Protein levels in cultured primary human hepatocytes treated with IL-6, diclofenac, acetaminophen or their combinations

Primary human hepatocytes were cultured on collagen and left untreated or exposed for 6 h to interleukin-6, diclofenac, acetaminophen, or interleukin-6 together with either drug. Interleukin-6 acts through STAT3 to switch on hepatic acute phase proteins, including the iron regulator hepcidin. Diclofenac is a cyclooxygenase-inhibiting anti-inflammatory drug and acetaminophen a non-opioid analgesic; both are used against cancer-related pain and are known to dampen inflammatory signalling.

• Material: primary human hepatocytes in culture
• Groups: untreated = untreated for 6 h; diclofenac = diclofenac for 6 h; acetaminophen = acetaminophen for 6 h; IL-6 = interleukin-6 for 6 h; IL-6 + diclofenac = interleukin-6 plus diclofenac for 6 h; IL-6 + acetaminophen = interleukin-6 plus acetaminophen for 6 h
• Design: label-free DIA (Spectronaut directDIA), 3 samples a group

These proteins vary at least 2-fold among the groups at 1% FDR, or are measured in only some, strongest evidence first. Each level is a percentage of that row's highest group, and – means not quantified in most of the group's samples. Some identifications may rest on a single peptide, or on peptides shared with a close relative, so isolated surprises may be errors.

• TRPC4AP – Short transient receptor potential channel 4-associated protein [Q8TEL6] — untreated = 100, diclofenac = 11, acetaminophen = 58, IL-6 = 66, IL-6 + diclofenac = 6, IL-6 + acetaminophen = 86
• FADS2 – Acyl-CoA 6-desaturase [O95864] — untreated = 100, diclofenac = 26, acetaminophen = 67, IL-6 = 97, IL-6 + diclofenac = 25, IL-6 + acetaminophen = 65
• TMBIM6 – Bax inhibitor 1 [P55061] — untreated = 100, diclofenac = 25, acetaminophen = 85, IL-6 = 100, IL-6 + diclofenac = 25, IL-6 + acetaminophen = 79
• HNF4A – Hepatocyte nuclear factor 4-alpha [P41235] — untreated = 100, diclofenac = 19, acetaminophen = 55, IL-6 = 31, IL-6 + diclofenac = 16, IL-6 + acetaminophen = 44
• G0S2 – G0/G1 switch protein 2 [P27469] — untreated = 49, diclofenac = 19, acetaminophen = 33, IL-6 = 100, IL-6 + diclofenac = 25, IL-6 + acetaminophen = 54
• C11orf96 – Uncharacterized protein C11orf96 [Q7Z7L8] — untreated = 27, diclofenac = 38, acetaminophen = 42, IL-6 = 100, IL-6 + diclofenac = 44, IL-6 + acetaminophen = 80
• TGFBI – Transforming growth factor-beta-induced protein ig-h3 [Q15582] — untreated = 100, diclofenac = 35, acetaminophen = 63, IL-6 = 88, IL-6 + diclofenac = 28, IL-6 + acetaminophen = 79
• CYP1A1 – Cytochrome P450 1A1 [P04798] — untreated = 100, diclofenac = 15, acetaminophen = 17, IL-6 = 25, IL-6 + diclofenac = 7, IL-6 + acetaminophen = 18
• JUN – Transcription factor Jun [P05412] — untreated = 34, diclofenac = 100, acetaminophen = 85, IL-6 = 34, IL-6 + diclofenac = 91, IL-6 + acetaminophen = 80
• IFI44 – Interferon-induced protein 44 [Q8TCB0] — untreated = 76, diclofenac = 22, acetaminophen = 57, IL-6 = 100, IL-6 + diclofenac = 25, IL-6 + acetaminophen = 50
• SCD – Stearoyl-CoA desaturase [O00767] — untreated = 97, diclofenac = 31, acetaminophen = 100, IL-6 = 81, IL-6 + diclofenac = 31, IL-6 + acetaminophen = 93
• CREB3L3 – Cyclic AMP-responsive element-binding protein 3-like protein 3 [Q68CJ9] — untreated = 15, diclofenac = –, acetaminophen = –, IL-6 = 100, IL-6 + diclofenac = –, IL-6 + acetaminophen = –
• PIGR – Polymeric immunoglobulin receptor [P01833] — untreated = 100, diclofenac = 38, acetaminophen = 80, IL-6 = 67, IL-6 + diclofenac = 33, IL-6 + acetaminophen = 76
• NOP9 – Nucleolar protein 9 [Q86U38] — untreated = 100, diclofenac = 46, acetaminophen = 73, IL-6 = 77, IL-6 + diclofenac = 26, IL-6 + acetaminophen = 66
• FADS1 – Acyl-CoA (8-3)-desaturase [O60427] — untreated = 100, diclofenac = 28, acetaminophen = 66, IL-6 = 79, IL-6 + diclofenac = 17, IL-6 + acetaminophen = 51
• FGB – Fibrinogen beta chain [P02675] — untreated = 52, diclofenac = 42, acetaminophen = 50, IL-6 = 100, IL-6 + diclofenac = 48, IL-6 + acetaminophen = 50
• TAT – Tyrosine aminotransferase [P17735] — untreated = 100, diclofenac = 35, acetaminophen = 75, IL-6 = 85, IL-6 + diclofenac = 41, IL-6 + acetaminophen = 77
• MRFAP1 – MORF4 family-associated protein 1 [Q9Y605] — untreated = 45, diclofenac = 12, acetaminophen = 33, IL-6 = 100, IL-6 + diclofenac = –, IL-6 + acetaminophen = 24
• JUNB – Transcription factor JunB [P17275] — untreated = 20, diclofenac = –, acetaminophen = 27, IL-6 = 100, IL-6 + diclofenac = 31, IL-6 + acetaminophen = 82
• MLF2 – Myeloid leukemia factor 2 [Q15773] — untreated = 100, diclofenac = 37, acetaminophen = 80, IL-6 = 80, IL-6 + diclofenac = 23, IL-6 + acetaminophen = 47
• ADAMTS1 – A disintegrin and metalloproteinase with thrombospondin motifs 1 [Q9UHI8] — untreated = –, diclofenac = –, acetaminophen = –, IL-6 = 100, IL-6 + diclofenac = 16, IL-6 + acetaminophen = –
• THBS1 – Thrombospondin-1 [P07996] — untreated = 100, diclofenac = 41, acetaminophen = 55, IL-6 = 33, IL-6 + diclofenac = 32, IL-6 + acetaminophen = 55
• FGA – Fibrinogen alpha chain [P02671] — untreated = 50, diclofenac = 37, acetaminophen = 48, IL-6 = 100, IL-6 + diclofenac = 47, IL-6 + acetaminophen = 48
• MORF4L2 – Mortality factor 4-like protein 2 [Q15014] — untreated = 93, diclofenac = 41, acetaminophen = 54, IL-6 = 100, IL-6 + diclofenac = 27, IL-6 + acetaminophen = 59
• MYBBP1A – Myb-binding protein 1A [Q9BQG0] — untreated = 100, diclofenac = 53, acetaminophen = 81, IL-6 = 83, IL-6 + diclofenac = 45, IL-6 + acetaminophen = 89
• LBP – Lipopolysaccharide-binding protein [P18428] — untreated = 48, diclofenac = 34, acetaminophen = 51, IL-6 = 100, IL-6 + diclofenac = 38, IL-6 + acetaminophen = 55
• GGCX – Vitamin K-dependent gamma-carboxylase [P38435] — untreated = 90, diclofenac = 48, acetaminophen = 95, IL-6 = 94, IL-6 + diclofenac = 45, IL-6 + acetaminophen = 100
• ALAS1 – 5-aminolevulinate synthase, non-specific, mitochondrial [P13196] — untreated = 93, diclofenac = 42, acetaminophen = 60, IL-6 = 100, IL-6 + diclofenac = 39, IL-6 + acetaminophen = 65
• AKAP12 – A-kinase anchor protein 12 [Q02952] — untreated = 72, diclofenac = 35, acetaminophen = 53, IL-6 = 100, IL-6 + diclofenac = 37, IL-6 + acetaminophen = 49
• GYG2 – Glycogenin-2 [O15488] — untreated = 30, diclofenac = 46, acetaminophen = 93, IL-6 = 27, IL-6 + diclofenac = 36, IL-6 + acetaminophen = 100
• ATF3 – Cyclic AMP-dependent transcription factor ATF-3 [P18847] — untreated = 27, diclofenac = 56, acetaminophen = 76, IL-6 = 45, IL-6 + diclofenac = 53, IL-6 + acetaminophen = 100
• PHLDA2 – Pleckstrin homology-like domain family A member 2 [Q53GA4] — untreated = 84, diclofenac = 23, acetaminophen = 100, IL-6 = 58, IL-6 + diclofenac = 15, IL-6 + acetaminophen = 75
• CDK5RAP1 – Mitochondrial tRNA methylthiotransferase CDK5RAP1 [Q96SZ6] — untreated = 100, diclofenac = 38, acetaminophen = 78, IL-6 = 96, IL-6 + diclofenac = 24, IL-6 + acetaminophen = 56
• SDC1 – Syndecan-1 [P18827] — untreated = 100, diclofenac = 25, acetaminophen = 60, IL-6 = 62, IL-6 + diclofenac = 22, IL-6 + acetaminophen = 56
• CEBPD – CCAAT/enhancer-binding protein delta [P49716] — untreated = –, diclofenac = –, acetaminophen = –, IL-6 = 100, IL-6 + diclofenac = 20, IL-6 + acetaminophen = 57
• FGG – Fibrinogen gamma chain [P02679] — untreated = 54, diclofenac = 48, acetaminophen = 53, IL-6 = 100, IL-6 + diclofenac = 54, IL-6 + acetaminophen = 57
• RTL8C – Retrotransposon Gag-like protein 8C [A6ZKI3] — untreated = 100, diclofenac = 20, acetaminophen = 81, IL-6 = 89, IL-6 + diclofenac = –, IL-6 + acetaminophen = 42
• GLT8D1 – Glycosyltransferase 8 domain-containing protein 1 [Q68CQ7] — untreated = 100, diclofenac = 46, acetaminophen = 78, IL-6 = 67, IL-6 + diclofenac = 36, IL-6 + acetaminophen = 46
• MCRIP2 – MAPK regulated corepressor interacting protein 2 [Q9BUT9] — untreated = 100, diclofenac = 23, acetaminophen = 33, IL-6 = 39, IL-6 + diclofenac = 32, IL-6 + acetaminophen = 27
• RBPMS – RNA-binding protein with multiple splicing [Q93062] — untreated = 100, diclofenac = 46, acetaminophen = 55, IL-6 = 69, IL-6 + diclofenac = 30, IL-6 + acetaminophen = 56
• PEAR1 – Platelet endothelial aggregation receptor 1 [Q5VY43] — untreated = 100, diclofenac = 91, acetaminophen = 74, IL-6 = 81, IL-6 + diclofenac = 96, IL-6 + acetaminophen = 28
• RCL1 – RNA 3'-terminal phosphate cyclase-like protein [Q9Y2P8] — untreated = 100, diclofenac = 90, acetaminophen = 70, IL-6 = 62, IL-6 + diclofenac = 65, IL-6 + acetaminophen = 29
• FTL – Ferritin light chain [P02792] — untreated = 98, diclofenac = 32, acetaminophen = 47, IL-6 = 100, IL-6 + diclofenac = 30, IL-6 + acetaminophen = 29
• SDC4 – Syndecan-4 [P31431] — untreated = 74, diclofenac = 48, acetaminophen = 70, IL-6 = 100, IL-6 + diclofenac = 57, IL-6 + acetaminophen = 73
• DEFA1/DEFA3 – Neutrophil defensin 1 [P59665] — untreated = 96, diclofenac = 93, acetaminophen = 90, IL-6 = 100, IL-6 + diclofenac = 74, IL-6 + acetaminophen = 36
• LRRC37A5P – Putative protein LRRC37A5P [Q49AS3] — untreated = 31, diclofenac = 49, acetaminophen = 67, IL-6 = 100, IL-6 + diclofenac = 63, IL-6 + acetaminophen = 42
• TNIP1 – TNFAIP3-interacting protein 1 [Q15025] — untreated = 90, diclofenac = 50, acetaminophen = 100, IL-6 = 85, IL-6 + diclofenac = 43, IL-6 + acetaminophen = 76
• PDRG1 – p53 and DNA damage-regulated protein 1 [Q9NUG6] — untreated = 67, diclofenac = 67, acetaminophen = 100, IL-6 = 97, IL-6 + diclofenac = 80, IL-6 + acetaminophen = 25
• PPP1R1A – Protein phosphatase 1 regulatory subunit 1A [Q13522] — untreated = 36, diclofenac = 72, acetaminophen = 92, IL-6 = 100, IL-6 + diclofenac = 86, IL-6 + acetaminophen = 93
• JAK1 – Tyrosine-protein kinase JAK1 [P23458] — untreated = 100, diclofenac = 43, acetaminophen = 84, IL-6 = 66, IL-6 + diclofenac = 35, IL-6 + acetaminophen = 73
• COQ8B – Atypical kinase COQ8B, mitochondrial [Q96D53] — untreated = 100, diclofenac = 42, acetaminophen = 85, IL-6 = 91, IL-6 + diclofenac = 43, IL-6 + acetaminophen = 84
• TDO2 – Tryptophan 2,3-dioxygenase [P48775] — untreated = 100, diclofenac = 35, acetaminophen = 98, IL-6 = 83, IL-6 + diclofenac = 38, IL-6 + acetaminophen = 85
• WDR43 – WD repeat-containing protein 43 [Q15061] — untreated = 100, diclofenac = 83, acetaminophen = 72, IL-6 = 70, IL-6 + diclofenac = 65, IL-6 + acetaminophen = 49
• SERPINE1 – Plasminogen activator inhibitor 1 [P05121] — untreated = 100, diclofenac = 61, acetaminophen = 69, IL-6 = 48, IL-6 + diclofenac = 54, IL-6 + acetaminophen = 63
• CMTM8 – CKLF-like MARVEL transmembrane domain-containing protein 8 [Q8IZV2] — untreated = 71, diclofenac = 68, acetaminophen = 50, IL-6 = 32, IL-6 + diclofenac = 100, IL-6 + acetaminophen = 57
• PRORP – Mitochondrial ribonuclease P catalytic subunit [O15091] — untreated = 100, diclofenac = 44, acetaminophen = 79, IL-6 = 84, IL-6 + diclofenac = 45, IL-6 + acetaminophen = 92
• FASTKD5 – FAST kinase domain-containing protein 5, mitochondrial [Q7L8L6] — untreated = 100, diclofenac = 46, acetaminophen = 76, IL-6 = 86, IL-6 + diclofenac = 39, IL-6 + acetaminophen = 84
• FAT1 – Protocadherin Fat 1 [Q14517] — untreated = 100, diclofenac = 30, acetaminophen = 53, IL-6 = 85, IL-6 + diclofenac = –, IL-6 + acetaminophen = 52
• SARAF – Store-operated calcium entry-associated regulatory factor [Q96BY9] — untreated = 100, diclofenac = 46, acetaminophen = 74, IL-6 = 90, IL-6 + diclofenac = 40, IL-6 + acetaminophen = 65
• H1-10 – Histone H1.10 [Q92522] — untreated = 49, diclofenac = 71, acetaminophen = 72, IL-6 = 67, IL-6 + diclofenac = 97, IL-6 + acetaminophen = 100
• GTF3C3 – General transcription factor 3C polypeptide 3 [Q9Y5Q9] — untreated = 100, diclofenac = 56, acetaminophen = 85, IL-6 = 74, IL-6 + diclofenac = 38, IL-6 + acetaminophen = 75
• LRG1 – Leucine-rich alpha-2-glycoprotein [P02750] — untreated = 41, diclofenac = 71, acetaminophen = 62, IL-6 = 100, IL-6 + diclofenac = 78, IL-6 + acetaminophen = 65
• FUOM – Fucose mutarotase [A2VDF0] — untreated = 45, diclofenac = 49, acetaminophen = 100, IL-6 = 49, IL-6 + diclofenac = 57, IL-6 + acetaminophen = 38
• RRN3P2/RRN3 – Putative RRN3-like protein RRN3P2 [A6NIE6] — untreated = 66, diclofenac = 38, acetaminophen = 75, IL-6 = 100, IL-6 + diclofenac = –, IL-6 + acetaminophen = 64
• LRP10 – Low-density lipoprotein receptor-related protein 10 [Q7Z4F1] — untreated = 74, diclofenac = 38, acetaminophen = 68, IL-6 = 100, IL-6 + diclofenac = 35, IL-6 + acetaminophen = 56
• HGSNAT – Heparan-alpha-glucosaminide N-acetyltransferase [Q68CP4] — untreated = 78, diclofenac = 84, acetaminophen = 100, IL-6 = 96, IL-6 + diclofenac = 77, IL-6 + acetaminophen = 43
• CALCOCO1 – Calcium-binding and coiled-coil domain-containing protein 1 [Q9P1Z2] — untreated = 70, diclofenac = 54, acetaminophen = 69, IL-6 = 100, IL-6 + diclofenac = 47, IL-6 + acetaminophen = 67
• PRG4 – Proteoglycan 4 [Q92954] — untreated = 73, diclofenac = 38, acetaminophen = 64, IL-6 = 100, IL-6 + diclofenac = 43, IL-6 + acetaminophen = 69
• NSUN5 – 28S rRNA (cytosine-C(5))-methyltransferase [Q96P11] — untreated = 100, diclofenac = 61, acetaminophen = 82, IL-6 = 86, IL-6 + diclofenac = 36, IL-6 + acetaminophen = 56
• EBNA1BP2 – Probable rRNA-processing protein EBP2 [Q99848] — untreated = 100, diclofenac = 96, acetaminophen = 85, IL-6 = 85, IL-6 + diclofenac = 71, IL-6 + acetaminophen = 46
• H1-2 – Histone H1.2 [P16403] — untreated = 40, diclofenac = 47, acetaminophen = 91, IL-6 = 100, IL-6 + diclofenac = 71, IL-6 + acetaminophen = 58
• RPL7L1 – Ribosomal protein uL30-like [Q6DKI1] — untreated = 100, diclofenac = 65, acetaminophen = 70, IL-6 = 73, IL-6 + diclofenac = 53, IL-6 + acetaminophen = 44
• CCN2 – CCN family member 2 [P29279] — untreated = 100, diclofenac = –, acetaminophen = 39, IL-6 = –, IL-6 + diclofenac = –, IL-6 + acetaminophen = 78
• NELFE – Negative elongation factor E [P18615] — untreated = 100, diclofenac = 57, acetaminophen = 72, IL-6 = 82, IL-6 + diclofenac = 41, IL-6 + acetaminophen = 63
• SAA2 – Serum amyloid A-2 protein [P0DJI9] — untreated = 55, diclofenac = 50, acetaminophen = 63, IL-6 = 100, IL-6 + diclofenac = 45, IL-6 + acetaminophen = 50
• CBLC – E3 ubiquitin-protein ligase CBL-C [Q9ULV8] — untreated = 100, diclofenac = 59, acetaminophen = 69, IL-6 = 75, IL-6 + diclofenac = 43, IL-6 + acetaminophen = 71
• RABAC1 – Prenylated Rab acceptor protein 1 [Q9UI14] — untreated = 100, diclofenac = 79, acetaminophen = 86, IL-6 = 60, IL-6 + diclofenac = 50, IL-6 + acetaminophen = 92
• MARK3 – MAP/microtubule affinity-regulating kinase 3 [P27448] — untreated = 69, diclofenac = 87, acetaminophen = 76, IL-6 = 100, IL-6 + diclofenac = 67, IL-6 + acetaminophen = 48
• BAG3 – BAG family molecular chaperone regulator 3 [O95817] — untreated = 49, diclofenac = 68, acetaminophen = 73, IL-6 = 100, IL-6 + diclofenac = 80, IL-6 + acetaminophen = 73
• AKAP7 – A-kinase anchor protein 7 isoform gamma [Q9P0M2] — untreated = 95, diclofenac = 82, acetaminophen = 100, IL-6 = 89, IL-6 + diclofenac = 87, IL-6 + acetaminophen = 47
• APOC1 – Apolipoprotein C-I [P02654] — untreated = 48, diclofenac = 53, acetaminophen = 77, IL-6 = 100, IL-6 + diclofenac = 94, IL-6 + acetaminophen = 85

The acute phase proteins fibrinogen alpha and beta chains, lipopolysaccharide-binding protein and serum amyloid A-2 peak with interleukin-6 alone and fall to about half of that level when diclofenac or acetaminophen is added. Diclofenac stands out for lowering the fatty-acid desaturases FADS1, FADS2 and SCD, along with HNF4A, to roughly a fifth to a third of untreated levels, whereas the stress-responsive transcription factors JUN and ATF3 rise with either drug. CYP1A1 is highest in untreated cells and lower under every treatment.